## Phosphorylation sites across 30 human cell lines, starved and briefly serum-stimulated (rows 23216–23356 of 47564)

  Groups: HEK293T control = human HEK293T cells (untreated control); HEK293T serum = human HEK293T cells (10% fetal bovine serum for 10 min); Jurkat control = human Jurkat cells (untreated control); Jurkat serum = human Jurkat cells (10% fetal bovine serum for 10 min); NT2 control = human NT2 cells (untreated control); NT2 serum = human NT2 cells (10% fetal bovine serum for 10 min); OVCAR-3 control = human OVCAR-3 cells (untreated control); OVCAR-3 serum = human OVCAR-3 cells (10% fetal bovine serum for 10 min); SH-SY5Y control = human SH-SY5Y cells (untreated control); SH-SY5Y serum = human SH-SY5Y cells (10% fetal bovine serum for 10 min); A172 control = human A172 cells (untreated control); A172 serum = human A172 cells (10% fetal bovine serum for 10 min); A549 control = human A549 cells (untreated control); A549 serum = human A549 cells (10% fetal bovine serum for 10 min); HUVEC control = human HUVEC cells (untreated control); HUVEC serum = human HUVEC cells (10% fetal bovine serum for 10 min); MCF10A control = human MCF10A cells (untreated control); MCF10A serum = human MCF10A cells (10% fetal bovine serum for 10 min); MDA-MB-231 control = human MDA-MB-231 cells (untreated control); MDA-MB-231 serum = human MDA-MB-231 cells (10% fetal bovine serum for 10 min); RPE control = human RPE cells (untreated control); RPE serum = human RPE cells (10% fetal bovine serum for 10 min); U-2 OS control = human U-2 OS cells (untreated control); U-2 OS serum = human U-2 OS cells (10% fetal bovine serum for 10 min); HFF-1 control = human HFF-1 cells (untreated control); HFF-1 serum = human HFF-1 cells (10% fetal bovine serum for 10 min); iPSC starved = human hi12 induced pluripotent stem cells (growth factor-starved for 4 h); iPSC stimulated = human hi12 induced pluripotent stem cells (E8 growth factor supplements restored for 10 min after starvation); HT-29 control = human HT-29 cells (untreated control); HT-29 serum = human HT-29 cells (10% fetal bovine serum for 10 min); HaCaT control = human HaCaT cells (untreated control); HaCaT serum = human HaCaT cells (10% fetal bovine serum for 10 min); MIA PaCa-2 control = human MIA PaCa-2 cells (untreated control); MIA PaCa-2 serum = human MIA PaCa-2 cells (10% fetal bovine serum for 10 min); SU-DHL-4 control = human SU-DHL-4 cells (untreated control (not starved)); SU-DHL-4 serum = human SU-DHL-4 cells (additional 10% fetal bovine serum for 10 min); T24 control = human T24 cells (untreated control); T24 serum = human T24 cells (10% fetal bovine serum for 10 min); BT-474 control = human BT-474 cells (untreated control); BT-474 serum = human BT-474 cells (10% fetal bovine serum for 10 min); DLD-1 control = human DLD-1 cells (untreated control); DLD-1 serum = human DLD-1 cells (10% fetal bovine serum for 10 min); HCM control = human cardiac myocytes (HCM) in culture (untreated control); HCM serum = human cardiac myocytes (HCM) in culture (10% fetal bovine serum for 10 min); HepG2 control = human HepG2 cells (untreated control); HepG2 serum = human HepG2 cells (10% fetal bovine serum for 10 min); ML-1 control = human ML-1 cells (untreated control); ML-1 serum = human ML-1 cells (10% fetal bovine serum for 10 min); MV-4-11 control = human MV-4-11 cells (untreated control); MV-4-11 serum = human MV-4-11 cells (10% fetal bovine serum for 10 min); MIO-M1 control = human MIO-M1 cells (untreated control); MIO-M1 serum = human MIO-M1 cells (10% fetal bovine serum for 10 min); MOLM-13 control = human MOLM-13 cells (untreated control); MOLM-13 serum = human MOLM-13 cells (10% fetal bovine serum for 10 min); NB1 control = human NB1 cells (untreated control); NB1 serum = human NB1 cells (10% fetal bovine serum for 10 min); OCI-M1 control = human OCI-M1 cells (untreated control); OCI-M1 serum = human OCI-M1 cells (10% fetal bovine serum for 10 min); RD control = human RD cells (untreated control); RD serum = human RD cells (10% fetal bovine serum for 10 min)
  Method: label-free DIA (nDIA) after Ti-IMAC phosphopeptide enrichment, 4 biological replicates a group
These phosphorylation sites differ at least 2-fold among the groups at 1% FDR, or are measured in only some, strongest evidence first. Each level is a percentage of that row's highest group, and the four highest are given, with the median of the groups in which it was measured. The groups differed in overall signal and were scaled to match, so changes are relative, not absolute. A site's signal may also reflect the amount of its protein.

| symbol | residue | accession | protein name | levels |
| --- | --- | --- | --- | --- |
| EPN2 | S163 | O95208 | Epsin-2 | HUVEC serum (100), OVCAR-3 control (76), ML-1 serum (69), A549 serum (62), median of 46 (13) |
| GLCE | S73 | O94923 | D-glucuronyl C5-epimerase | T24 serum (100), T24 control (52), HUVEC control (26), HUVEC serum (20), median of 10 (14) |
| NOLC1 | T188 | Q14978 | Nucleolar and coiled-body phosphoprotein 1 | OCI-M1 control (100), OCI-M1 serum (98), DLD-1 control (86), DLD-1 serum (83), median of 22 (30) |
| TCF12 | S540 | Q99081 | Transcription factor 12 | U-2 OS serum (100), U-2 OS control (74), Jurkat serum (53), OVCAR-3 serum (47), median of 30 (13) |
| ZFC3H1 | S206 | O60293 | Zinc finger C3H1 domain-containing protein | SU-DHL-4 control (100), HaCaT control (88), HaCaT serum (86), SU-DHL-4 serum (82), median of 28 (19) |
| SF3B1 | S194 | O75533 | Splicing factor 3B subunit 1 | HUVEC control (100), iPSC starved (94), HT-29 control (92), HT-29 serum (89), median of 60 (50) |
| PABPC1 | S87 | P11940 | Polyadenylate-binding protein 1 | OCI-M1 serum (100), OCI-M1 control (88), MOLM-13 serum (31), MOLM-13 control (14), median of 10 (5) |
| PBX2 | S330 | P40425 | Pre-B-cell leukemia transcription factor 2 | SU-DHL-4 control (100), HFF-1 control (93), SU-DHL-4 serum (85), HUVEC control (84), median of 60 (36) |
| MAGI1 | S808 | Q96QZ7 | Membrane-associated guanylate kinase, WW and PDZ domain-containing protein 1 | iPSC starved (100), iPSC stimulated (61), SH-SY5Y serum (39), SH-SY5Y control (37), median of 12 (12) |
| ZNF281 | T888 | Q9Y2X9 | Zinc finger protein 281 | iPSC starved (100), iPSC stimulated (96), A549 control (72), MIO-M1 control (72), median of 60 (33) |
| NDRG3 | S331 | Q9UGV2 | Protein NDRG3 | HFF-1 serum (100), A172 serum (80), U-2 OS serum (63), MIO-M1 serum (61), median of 60 (23) |
| NONO | T428 | Q15233 | Non-POU domain-containing octamer-binding protein | iPSC stimulated (100), iPSC starved (90), SU-DHL-4 control (81), SH-SY5Y control (73), median of 60 (39) |
| TP53BP1 | S1701 | Q12888 | TP53-binding protein 1 | OCI-M1 serum (100), RD serum (85), OCI-M1 control (80), RD control (74), median of 26 (14) |
| BPTF | S1310 | Q12830 | Nucleosome-remodeling factor subunit BPTF | HaCaT serum (100), T24 serum (71), HT-29 serum (68), SU-DHL-4 serum (49), median of 24 (14) |
| TEX2 | T269 | Q8IWB9 | Testis-expressed protein 2 | MCF10A control (100), MOLM-13 control (73), RD serum (66), T24 serum (65), median of 20 (42) |
| PFAS | S893 | O15067 | Phosphoribosylformylglycinamidine synthase | A549 control (100), A549 serum (94), HEK293T control (90), HEK293T serum (81), median of 38 (15) |
| RPS3A | S70 | P61247 | Small ribosomal subunit protein eS1 | MV-4-11 serum (100), MOLM-13 serum (91), MOLM-13 control (86), MV-4-11 control (37), median of 8 (33) |
| PTCH1 | T1195 | Q13635 | Protein patched homolog 1 | NB1 serum (100), NB1 control (90), SU-DHL-4 serum (82), NT2 serum (74), median of 24 (17) |
| PHF2 | S537 | O75151 | Lysine-specific demethylase PHF2 | Jurkat serum (100), HaCaT control (91), HEK293T control (91), T24 serum (78), median of 30 (50) |
| KIFC1 | S33 | Q9BW19 | Kinesin-like protein KIFC1 | T24 control (100), T24 serum (60), MIA PaCa-2 serum (35), MIA PaCa-2 control (32), median of 20 (22) |
| THSD4 | S583 | Q6ZMP0 | Thrombospondin type-1 domain-containing protein 4 | HFF-1 control (100), HFF-1 serum (98), HCM serum (52), HCM control (43), median of 6 (43) |
| EHMT2 | S140 | Q96KQ7 | Histone-lysine N-methyltransferase EHMT2 | SH-SY5Y control (100), NT2 control (93), SH-SY5Y serum (91), NT2 serum (78), median of 60 (33) |
| TCEA3 | S81 | O75764 | Transcription elongation factor A protein 3 | RD serum (100), RD control (90), HepG2 serum (82), HepG2 control (53), median of 14 (16) |
| MARK2 | S40 | Q7KZI7 | Serine/threonine-protein kinase MARK2 | MCF10A serum (100), OVCAR-3 serum (88), HFF-1 serum (67), OVCAR-3 control (66), median of 60 (26) |
| PEAR1 | S891 | Q5VY43 | Platelet endothelial aggregation receptor 1 | HUVEC serum (100), HUVEC control (39), HCM serum (<1), HCM control (<1) |
| EIF2S2 | S2 | P20042 | Eukaryotic translation initiation factor 2 subunit 2 | MCF10A serum (100), A549 control (95), A549 serum (91), HEK293T control (88), median of 60 (40) |
| MAP3K4 | Y1508 | Q9Y6R4 | Mitogen-activated protein kinase kinase kinase 4 | OVCAR-3 control (100), OVCAR-3 serum (79), iPSC starved (46), iPSC stimulated (44), median of 28 (5) |
| SNX12 | S27 | Q9UMY4 | Sorting nexin-12 | U-2 OS serum (100), U-2 OS control (99), A549 control (86), iPSC stimulated (75), median of 22 (38) |
| FAM117B | S220 | Q6P1L5 | Protein FAM117B | HepG2 serum (100), HT-29 control (94), OVCAR-3 control (94), OVCAR-3 serum (81), median of 60 (38) |
| MZF1 | T169 | P28698 | Myeloid zinc finger 1 | HT-29 control (100), HT-29 serum (64), MCF10A control (58), MV-4-11 control (55), median of 58 (18) |
| EEF1A1 | T269 | P68104 | Elongation factor 1-alpha 1 | MOLM-13 serum (100), MOLM-13 control (91), HCM control (39), Jurkat control (39), median of 18 (29) |
| ATP2B1 | S8 | P20020 | Plasma membrane calcium-transporting ATPase 1 | A549 control (100), HFF-1 control (87), A549 serum (83), HFF-1 serum (75), median of 14 (21) |
| RNPS1 | S251 | Q15287 | RNA-binding protein with serine-rich domain 1 | SU-DHL-4 control (100), SU-DHL-4 serum (85), HepG2 control (54), HepG2 serum (52), median of 46 (28) |
| THRAP3 | S339 | Q9Y2W1 | Thyroid hormone receptor-associated protein 3 | SU-DHL-4 control (100), OVCAR-3 control (95), SU-DHL-4 serum (94), T24 serum (82), median of 18 (51) |
| HNRNPF | S104 | P52597 | Heterogeneous nuclear ribonucleoprotein F | U-2 OS serum (100), HT-29 serum (96), HepG2 serum (94), HepG2 control (92), median of 60 (48) |
| DDX3X | S83 | O00571 | ATP-dependent RNA helicase DDX3X | ML-1 control (100), ML-1 serum (70), HEK293T control (62), HUVEC control (57), median of 30 (26) |
| ARID5B | S1015 | Q14865 | AT-rich interactive domain-containing protein 5B | U-2 OS serum (100), RPE serum (93), HaCaT serum (64), RPE control (51), median of 12 (11) |
| LZTS2 | S102 | Q9BRK4 | Leucine zipper putative tumor suppressor 2 | HaCaT serum (100), MIA PaCa-2 serum (87), RPE serum (74), MIA PaCa-2 control (74), median of 44 (37) |
| INCENP | S72 | Q9NQS7 | Inner centromere protein | MIO-M1 serum (100), BT-474 serum (92), MDA-MB-231 serum (81), iPSC stimulated (81), median of 42 (35) |
| PML | S527 | P29590 | Protein PML | HUVEC control (100), A172 control (98), ML-1 control (97), RPE control (87), median of 60 (31) |
| EIF2AK4 | S1515 | Q9P2K8 | eIF-2-alpha kinase GCN2 | HaCaT serum (100), HFF-1 serum (93), Jurkat serum (86), Jurkat control (80), median of 20 (45) |
| BMP2K | T394 | Q9NSY1 | BMP-2-inducible protein kinase | OCI-M1 control (100), OCI-M1 serum (85), DLD-1 control (39), OVCAR-3 control (33), median of 18 (12) |
| SHROOM3 | S1219 | Q8TF72 | Protein Shroom3 | DLD-1 serum (100), ML-1 serum (44), DLD-1 control (40), MCF10A serum (23), median of 10 (17) |
| RANBP3 | S126 | Q9H6Z4 | Ran-binding protein 3 | A172 serum (100), HEK293T control (74), MDA-MB-231 serum (73), A172 control (73), median of 60 (36) |
| RPSA | S43 | P08865 | Small ribosomal subunit protein uS2 | SU-DHL-4 control (100), SU-DHL-4 serum (78), MCF10A control (54), HUVEC control (49), median of 60 (20) |
| DENND4C | T1216 | Q5VZ89 | DENN domain-containing protein 4C | A172 serum (100), NB1 control (78), OVCAR-3 serum (76), NB1 serum (72), median of 16 (27) |
| FOXP2 | S75 | O15409 | Forkhead box protein P2 | MV-4-11 control (100), MV-4-11 serum (94), HEK293T control (42), HEK293T serum (20), median of 12 (7) |
| ZNF407 | S822 | Q9C0G0 | Zinc finger protein 407 | MIO-M1 serum (100), U-2 OS control (76), MV-4-11 control (54), MV-4-11 serum (48), median of 12 (33) |
| XPO6 | T204 | Q96QU8 | Exportin-6 | MV-4-11 serum (100), HEK293T control (99), A172 serum (96), NT2 serum (95), median of 60 (59) |
| INPPL1 | S352 | O15357 | Phosphatidylinositol 3,4,5-trisphosphate 5-phosphatase 2 | OVCAR-3 serum (100), A172 serum (42), RPE serum (35), NT2 serum (35), median of 18 (21) |
| PCNT | S2477 | O95613 | Pericentrin | MIO-M1 serum (100), MOLM-13 serum (95), MOLM-13 control (86), MV-4-11 serum (60), median of 34 (15) |
| HAUS6 | T584 | Q7Z4H7 | HAUS augmin-like complex subunit 6 | A549 serum (100), MCF10A serum (87), A172 serum (84), HEK293T serum (81), median of 60 (34) |
| DIMT1 | S292 | Q9UNQ2 | Dimethyladenosine transferase | SU-DHL-4 serum (100), OCI-M1 serum (80), SU-DHL-4 control (68), MOLM-13 serum (66), median of 12 (33) |
| PCYT1A | S347 | P49585 | Choline-phosphate cytidylyltransferase A | HaCaT control (100), HaCaT serum (97), ML-1 control (84), MIA PaCa-2 control (78), median of 60 (39) |
| EIF2AK3 | S688 | Q9NZJ5 | Eukaryotic translation initiation factor 2-alpha kinase 3 | SH-SY5Y serum (100), BT-474 serum (88), HepG2 serum (83), ML-1 serum (71), median of 26 (28) |
| NCOA3 | S967 | Q9Y6Q9 | Nuclear receptor coactivator 3 | MCF10A serum (100), MCF10A control (25), HUVEC serum (21), T24 serum (12), median of 8 (5) |
| TCF20 | S966 | Q9UGU0 | Transcription factor 20 | HFF-1 control (100), SU-DHL-4 control (87), MCF10A control (85), HFF-1 serum (77), median of 60 (50) |
| N4BP3 | S211 | O15049 | NEDD4-binding protein 3 | iPSC stimulated (100), iPSC starved (70), BT-474 control (67), NT2 control (55), median of 22 (20) |
| CDR2 | S311 | Q01850 | Cerebellar degeneration-related protein 2 | HepG2 control (100), HepG2 serum (89), HFF-1 control (75), HFF-1 serum (75), median of 60 (28) |
| BARD1 | S363 | Q99728 | BRCA1-associated RING domain protein 1 | Jurkat control (100), Jurkat serum (85), BT-474 control (63), U-2 OS control (47), median of 38 (7) |
| FYB1 | Y571 | O15117 | FYN-binding protein 1 | OCI-M1 serum (100), OCI-M1 control (98), MV-4-11 control (36), MV-4-11 serum (35), median of 8 (25) |
| TMED8 | S71 | Q6PL24 | Protein TMED8 | Jurkat serum (100), Jurkat control (93), SU-DHL-4 control (68), SU-DHL-4 serum (51), median of 10 (18) |
| PPRC1 | S1377 | Q5VV67 | Peroxisome proliferator-activated receptor gamma coactivator-related protein 1 | Jurkat control (100), Jurkat serum (90), MOLM-13 serum (42), MOLM-13 control (39), median of 26 (16) |
| PABIR2 | S115 | Q7Z309 | PABIR family member 2 | T24 serum (100), T24 control (96), HT-29 control (83), HT-29 serum (77), median of 60 (41) |
| PABIR2 | S119 | Q7Z309 | PABIR family member 2 | T24 serum (100), T24 control (96), HT-29 control (83), HT-29 serum (77), median of 60 (40) |
| ERCC6L | S984 | Q2NKX8 | DNA excision repair protein ERCC-6-like | OVCAR-3 serum (100), OVCAR-3 control (46), HT-29 serum (36), U-2 OS serum (35), median of 22 (10) |
| DICER1 | S1016 | Q9UPY3 | Endoribonuclease Dicer | HEK293T control (100), HaCaT control (72), OCI-M1 serum (68), OCI-M1 control (65), median of 38 (23) |
| NUP107 | S86 | P57740 | Nuclear pore complex protein Nup107 | HT-29 serum (100), HT-29 control (93), MV-4-11 serum (86), MV-4-11 control (85), median of 60 (35) |
| CCDC85C | S293 | A6NKD9 | Coiled-coil domain-containing protein 85C | OVCAR-3 control (100), HaCaT control (61), OVCAR-3 serum (57), MDA-MB-231 control (51), median of 24 (15) |
| RSRC1 | S331 | Q96IZ7 | Serine/Arginine-related protein 53 | NT2 control (100), NT2 serum (81), HepG2 control (73), HEK293T control (72), median of 60 (38) |
| ZBTB22 | S599 | O15209 | Zinc finger and BTB domain-containing protein 22 | RPE control (100), RPE serum (88), T24 serum (78), BT-474 control (77), median of 56 (30) |
| LMNB1 | S288 | P20700 | Lamin-B1 | MV-4-11 serum (100), MV-4-11 control (87), SU-DHL-4 control (70), SU-DHL-4 serum (64), median of 34 (20) |
| CHFR | S10 | Q96EP1 | E3 ubiquitin-protein ligase CHFR | NT2 control (100), NT2 serum (93), HUVEC control (89), MV-4-11 serum (86), median of 56 (52) |
| RAB8A | S185 | P61006 | Ras-related protein Rab-8A | SU-DHL-4 control (100), SU-DHL-4 serum (81), T24 control (72), MOLM-13 control (69), median of 60 (42) |
| KDM6B | S224 | O15054 | Lysine-specific demethylase 6B | NB1 serum (100), SH-SY5Y control (73), NB1 control (69), SH-SY5Y serum (68), median of 20 (36) |
| ZNF263 | S331 | O14978 | Zinc finger protein 263 | A549 serum (100), A549 control (66), iPSC stimulated (59), Jurkat serum (51), median of 40 (14) |
| PRDM11 | S63 | Q9NQV5 | PR domain-containing protein 11 | HepG2 serum (100), NT2 serum (70), RD control (69), OCI-M1 serum (67), median of 32 (21) |
| KIF1A | S1328 | Q12756 | Kinesin-like protein KIF1A | A172 control (100), A172 serum (69), HepG2 serum (<1), HepG2 control (<1) |
| INPP5D | S289 | Q92835 | Phosphatidylinositol 3,4,5-trisphosphate 5-phosphatase 1 | OCI-M1 serum (100), OCI-M1 control (93), SU-DHL-4 control (88), SU-DHL-4 serum (61), median of 14 (21) |
| NAT10 | S987 | Q9H0A0 | RNA cytidine acetyltransferase | HEK293T serum (100), T24 control (97), HEK293T control (79), HT-29 serum (73), median of 28 (29) |
| IGF2BP2 | S164 | Q9Y6M1 | Insulin-like growth factor 2 mRNA-binding protein 2 | HFF-1 control (100), HFF-1 serum (95), HUVEC serum (95), HUVEC control (86), median of 52 (49) |
| DYNC1I2 | S92 | Q13409 | Cytoplasmic dynein 1 intermediate chain 2 | NB1 control (100), NB1 serum (94), HCM serum (84), HUVEC control (74), median of 20 (29) |
| RTN3 | S30 | O95197 | Reticulon-3 | HT-29 control (100), HT-29 serum (96), T24 control (50), MDA-MB-231 control (41), median of 58 (25) |
| FGFR3 | S424 | P22607 | Fibroblast growth factor receptor 3 | HepG2 control (100), HepG2 serum (82), NT2 control (30), NT2 serum (25), median of 12 (3) |
| BBX | S704 | Q8WY36 | HMG box transcription factor BBX | T24 control (100), RPE serum (94), T24 serum (89), HFF-1 serum (79), median of 60 (52) |
| TSHZ3 | S644 | Q63HK5 | Teashirt homolog 3 | RD control (100), RD serum (68), MV-4-11 serum (27), MV-4-11 control (22), median of 20 (4) |
| SFT2D1 | T19 | Q8WV19 | Vesicle transport protein SFT2A | NT2 serum (100), MDA-MB-231 serum (80), OCI-M1 control (79), RPE serum (71), median of 34 (24) |
| NUP133 | S7 | Q8WUM0 | Nuclear pore complex protein Nup133 | T24 control (100), HEK293T control (82), iPSC stimulated (75), iPSC starved (74), median of 60 (37) |
| BCAM | S614 | P50895 | Basal cell adhesion molecule | OVCAR-3 serum (100), OVCAR-3 control (83), HepG2 control (56), HepG2 serum (55), median of 18 (18) |
| BUB1 | S314 | O43683 | Mitotic checkpoint serine/threonine-protein kinase BUB1 | RD serum (100), RD control (88), U-2 OS control (47), iPSC stimulated (44), median of 20 (25) |
| ERICH1 | T62 | Q86X53 | Glutamate-rich protein 1 | OCI-M1 control (100), SU-DHL-4 serum (90), OCI-M1 serum (79), SU-DHL-4 control (74), median of 44 (19) |
| BRCA2 | S93 | P51587 | Breast cancer type 2 susceptibility protein | NT2 control (100), iPSC starved (87), NT2 serum (87), iPSC stimulated (78), median of 52 (39) |
| VCAN | S2116 | P13611 | Versican core protein | RPE serum (100), RPE control (52), iPSC stimulated (20), iPSC starved (10), median of 10 (8) |
| SRRT | S67 and/or S74 | Q9BXP5 | Serrate RNA effector molecule homolog | NT2 control (100), HEK293T control (84), MV-4-11 serum (73), NT2 serum (73), median of 60 (30) |
| HSF1 | S363 | Q00613 | Heat shock factor protein 1 | HT-29 control (100), SU-DHL-4 control (98), HT-29 serum (96), MIA PaCa-2 serum (93), median of 60 (52) |
| EMD | S163 | P50402 | Emerin | HCM serum (100), HCM control (98), T24 control (95), HFF-1 control (94), median of 34 (38) |
| ALG5 | S62 | Q9Y673 | Dolichyl-phosphate beta-glucosyltransferase | OCI-M1 control (100), OCI-M1 serum (94), MOLM-13 serum (66), MOLM-13 control (58), median of 36 (24) |
| GTF3C1 | S1856 | Q12789 | General transcription factor 3C polypeptide 1 | NT2 serum (100), A549 control (99), A549 serum (98), NT2 control (92), median of 60 (41) |
| EFNB2 | Y304 | P52799 | Ephrin-B2 | MCF10A control (100), MCF10A serum (50), HT-29 control (30), HT-29 serum (25), median of 8 (14) |
| TJP3 | S371 | O95049 | Tight junction protein ZO-3 | HT-29 serum (100), HT-29 control (57), OVCAR-3 control (31), HaCaT serum (25), median of 8 (20) |
| CAVIN2 | S85 | O95810 | Caveolae-associated protein 2 | HCM control (100), HCM serum (76), HUVEC control (74), HUVEC serum (60), median of 14 (38) |
| UBE4B | T64 | O95155 | Ubiquitin conjugation factor E4 B | HaCaT control (100), T24 control (77), HT-29 serum (71), HaCaT serum (69), median of 22 (17) |
| ALMS1 | T1704 | Q8TCU4 | Centrosome-associated protein ALMS1 | NB1 serum (100), ML-1 control (70), NB1 control (68), RD control (40), median of 8 (39) |
| GAPVD1 | S1019 | Q14C86 | GTPase-activating protein and VPS9 domain-containing protein 1 | MDA-MB-231 control (100), MIA PaCa-2 serum (90), HaCaT control (88), MIA PaCa-2 control (84), median of 60 (33) |
| ESF1 | S134 | Q9H501 | ESF1 homolog | T24 control (100), HaCaT serum (91), T24 serum (77), MOLM-13 serum (76), median of 40 (28) |
| FBRSL1 | S141 | Q9HCM7 | Fibrosin-1-like protein | BT-474 serum (100), BT-474 control (94), HaCaT serum (71), HaCaT control (70), median of 60 (30) |
| ZSCAN20 | S12 | P17040 | Zinc finger and SCAN domain-containing protein 20 | U-2 OS serum (100), HFF-1 control (83), U-2 OS control (77), NT2 serum (73), median of 60 (38) |
| TNS1 | S1527 | Q9HBL0 | Tensin-1 | HCM serum (100), HCM control (66), MIO-M1 control (14), MIO-M1 serum (<1) |
| ERBIN | S715 | Q96RT1 | Erbin | A172 serum (100), U-2 OS serum (97), U-2 OS control (77), A172 control (65), median of 28 (21) |
| CLSPN | S958 | Q9HAW4 | Claspin | Jurkat control (100), Jurkat serum (86), HEK293T control (48), MOLM-13 serum (45), median of 16 (29) |
| SIPA1L1 | S318 | O43166 | Signal-induced proliferation-associated 1-like protein 1 | OVCAR-3 serum (100), HFF-1 control (96), OVCAR-3 control (95), U-2 OS control (74), median of 36 (16) |
| DCP1A | S353 | Q9NPI6 | mRNA-decapping enzyme 1A | HepG2 serum (100), HepG2 control (94), HT-29 control (84), NB1 control (77), median of 60 (41) |
| C14orf93 | S224 | Q9H972 | Uncharacterized protein C14orf93 | HepG2 serum (100), HepG2 control (96), HT-29 control (92), BT-474 control (92), median of 60 (33) |
| GABRP | T299 | O00591 | Gamma-aminobutyric acid receptor subunit pi | A549 control (100), T24 control (79), A549 serum (63), BT-474 control (56), median of 10 (39) |
| PPP4C | S47 | P60510 | Serine/threonine-protein phosphatase 4 catalytic subunit | MV-4-11 serum (100), MV-4-11 control (97), MOLM-13 control (97), OCI-M1 serum (88), median of 50 (29) |
| UBAP2L | S398 | Q14157 | Ubiquitin-associated protein 2-like | iPSC stimulated (100), iPSC starved (93), NB1 control (93), NB1 serum (88), median of 60 (41) |
| CCDC66 | S757 | A2RUB6 | Coiled-coil domain-containing protein 66 | HFF-1 control (100), RPE control (91), iPSC stimulated (54), RPE serum (53), median of 30 (9) |
| GNG2 | T6 | P59768 | Guanine nucleotide-binding protein G(I)/G(S)/G(O) subunit gamma-2 | RD serum (100), RD control (99), NB1 serum (66), NB1 control (64), median of 12 (30) |
| RNF10 | S5 | Q8N5U6 | E3 ubiquitin-protein ligase RNF10 | MDA-MB-231 serum (100), MDA-MB-231 control (92), NT2 control (62), HEK293T control (52), median of 38 (21) |
| TNS2 | S498 | Q63HR2 | Tensin-2 | ML-1 control (100), HFF-1 control (96), RD control (56), RPE control (55), median of 20 (17) |
| FBXO10 | S917 | Q9UK96 | F-box only protein 10 | RD control (100), RD serum (98), HCM control (14), HCM serum (13), median of 8 (5) |
| DHX9 | S449 | Q08211 | ATP-dependent RNA helicase A | ML-1 serum (100), ML-1 control (97), MOLM-13 control (81), MOLM-13 serum (77), median of 16 (18) |
| KIDINS220 | S918 | Q9ULH0 | Kinase D-interacting substrate of 220 kDa | NB1 serum (100), NB1 control (97), ML-1 control (84), ML-1 serum (81), median of 60 (39) |
| DDX55 | T141 | Q8NHQ9 | ATP-dependent RNA helicase DDX55 | MDA-MB-231 serum (100), MDA-MB-231 control (79), iPSC stimulated (70), iPSC starved (69), median of 24 (15) |
| EIF4G1 | S1092 | Q04637 | Eukaryotic translation initiation factor 4 gamma 1 | OVCAR-3 control (100), OVCAR-3 serum (72), MCF10A control (53), HFF-1 control (51), median of 60 (23) |
| MED13L | S2083 | Q71F56 | Mediator of RNA polymerase II transcription subunit 13-like | MV-4-11 serum (100), MV-4-11 control (89), MOLM-13 serum (60), MOLM-13 control (51), median of 30 (21) |
| MYCBP2 | S2985 | O75592 | E3 ubiquitin-protein ligase MYCBP2 | MDA-MB-231 control (100), SU-DHL-4 control (56), HaCaT control (53), HEK293T control (51), median of 22 (13) |
| PDLIM7 | S247 | Q9NR12 | PDZ and LIM domain protein 7 | HUVEC serum (100), HUVEC control (83), HFF-1 serum (73), HFF-1 control (35), median of 18 (9) |
| AGO2 | S387 | Q9UKV8 | Protein argonaute-2 | HT-29 control (100), NT2 control (91), SH-SY5Y control (71), iPSC stimulated (67), median of 60 (33) |
| ARHGAP6 | S786 | O43182 | Rho GTPase-activating protein 6 | HCM serum (100), HCM control (95), OCI-M1 serum (39), OCI-M1 control (36), median of 12 (16) |
| EHMT2 | T560 | Q96KQ7 | Histone-lysine N-methyltransferase EHMT2 | SU-DHL-4 control (100), iPSC starved (95), SU-DHL-4 serum (90), iPSC stimulated (87), median of 38 (18) |
| NR2F1 | T63 | P10589 | COUP transcription factor 1 | RPE control (100), HepG2 control (99), HepG2 serum (93), RPE serum (85), median of 18 (35) |
| CRK | Y221 | P46108 | Adapter molecule crk | HCM serum (100), MCF10A serum (92), HCM control (87), HFF-1 serum (72), median of 42 (35) |
| CRACD | S468 | Q6ZU35 | Capping protein-inhibiting regulator of actin dynamics | SH-SY5Y serum (100), SH-SY5Y control (93), NB1 control (76), NB1 serum (65), median of 14 (10) |
| GRSF1 | S244 | Q12849 | G-rich sequence factor 1 | NT2 control (100), SH-SY5Y control (73), OVCAR-3 control (69), A172 serum (68), median of 56 (41) |
| CYFIP1 | T1068 | Q7L576 | Cytoplasmic FMR1-interacting protein 1 | HT-29 control (100), T24 control (90), NB1 control (87), RPE control (83), median of 60 (35) |
| RIN3 | S583 | Q8TB24 | Ras and Rab interactor 3 | MDA-MB-231 serum (100), HFF-1 serum (89), MDA-MB-231 control (78), MIO-M1 serum (67), median of 42 (19) |
| CHD2 | S1789 | O14647 | Chromodomain-helicase-DNA-binding protein 2 | MCF10A control (100), HepG2 control (90), HepG2 serum (89), MCF10A serum (75), median of 60 (28) |
| ARHGAP11A | S484 | Q6P4F7 | Rho GTPase-activating protein 11A | MOLM-13 serum (100), MOLM-13 control (89), Jurkat serum (87), Jurkat control (64), median of 26 (19) |
| KRT8 | S258 | P05787 | Keratin, type II cytoskeletal 8 | HepG2 control (100), HepG2 serum (98), ML-1 control (80), ML-1 serum (77), median of 34 (36) |
| PKN2 | T39 | Q16513 | Serine/threonine-protein kinase N2 | HCM control (100), HCM serum (73), ML-1 serum (22), ML-1 control (17), median of 14 (7) |